== Bile acids along the mouse gastrointestinal tract after cefoperazone treatment ==

Mice were given the broad-spectrum cephalosporin antibiotic cefoperazone or a vehicle. Bile acids were then measured by targeted LC-MS/MS in duodenum, jejunum, ileum, cecum, colon and stool. The liver secretes primary bile acids, mostly conjugated to taurine in mice. Gut bacteria remove the conjugates and convert primary bile acids such as cholic and chenodeoxycholic acid into secondary ones such as deoxycholic and lithocholic acid, so depleting the microbiota is expected to shift this balance.

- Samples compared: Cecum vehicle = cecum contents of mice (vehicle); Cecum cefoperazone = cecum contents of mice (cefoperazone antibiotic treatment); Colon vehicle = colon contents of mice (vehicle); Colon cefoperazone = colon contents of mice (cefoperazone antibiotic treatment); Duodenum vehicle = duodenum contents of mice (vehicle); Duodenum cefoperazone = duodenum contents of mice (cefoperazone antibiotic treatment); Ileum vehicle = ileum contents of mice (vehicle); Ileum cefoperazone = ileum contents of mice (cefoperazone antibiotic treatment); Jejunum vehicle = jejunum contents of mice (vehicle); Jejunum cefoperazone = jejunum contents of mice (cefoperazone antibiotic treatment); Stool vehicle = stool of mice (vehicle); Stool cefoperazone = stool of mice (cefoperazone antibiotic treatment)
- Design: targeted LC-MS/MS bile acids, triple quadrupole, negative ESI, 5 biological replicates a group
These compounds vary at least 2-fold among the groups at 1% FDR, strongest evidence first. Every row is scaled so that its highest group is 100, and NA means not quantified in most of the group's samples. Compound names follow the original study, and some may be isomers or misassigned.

molecule,Cecum vehicle,Cecum cefoperazone,Colon vehicle,Colon cefoperazone,Duodenum vehicle,Duodenum cefoperazone,Ileum vehicle,Ileum cefoperazone,Jejunum vehicle,Jejunum cefoperazone,Stool vehicle,Stool cefoperazone
Taurochenodeoxycholic acid,<1,2,<1,1,57,89,54,83,47,100,<1,1
Glycocholic acid,<1,<1,<1,<1,58,6,100,5,77,10,<1,<1
Lithocholic acid,48,<1,43,<1,2,<1,1,<1,1,<1,100,<1
Taurodeoxycholic acid,2,<1,3,<1,100,<1,83,<1,92,<1,5,<1
Cholic acid,<1,1,3,<1,16,6,81,11,100,7,3,<1
Taurolithocholic acid,18,12,19,15,100,34,70,22,76,26,33,12
Glycodeoxycholic acid,24,19,27,22,69,20,100,13,76,18,43,16
Glycohyodeoxycholic acid or Glycoursodeoxycholic acid,18,16,17,19,63,99,31,100,32,94,27,14
Glycochenodeoxycholic acid,31,28,32,35,100,79,79,67,82,80,51,26

The secondary bile acids lithocholic acid and taurodeoxycholic acid fall to a few percent or less of their maximum at every site in cefoperazone-treated mice, which fits the loss of bacterial 7α-dehydroxylation. Unconjugated cholic acid also drops sharply in the jejunum and ileum. Taurochenodeoxycholic acid is concentrated in the small intestine and is somewhat higher there after antibiotics.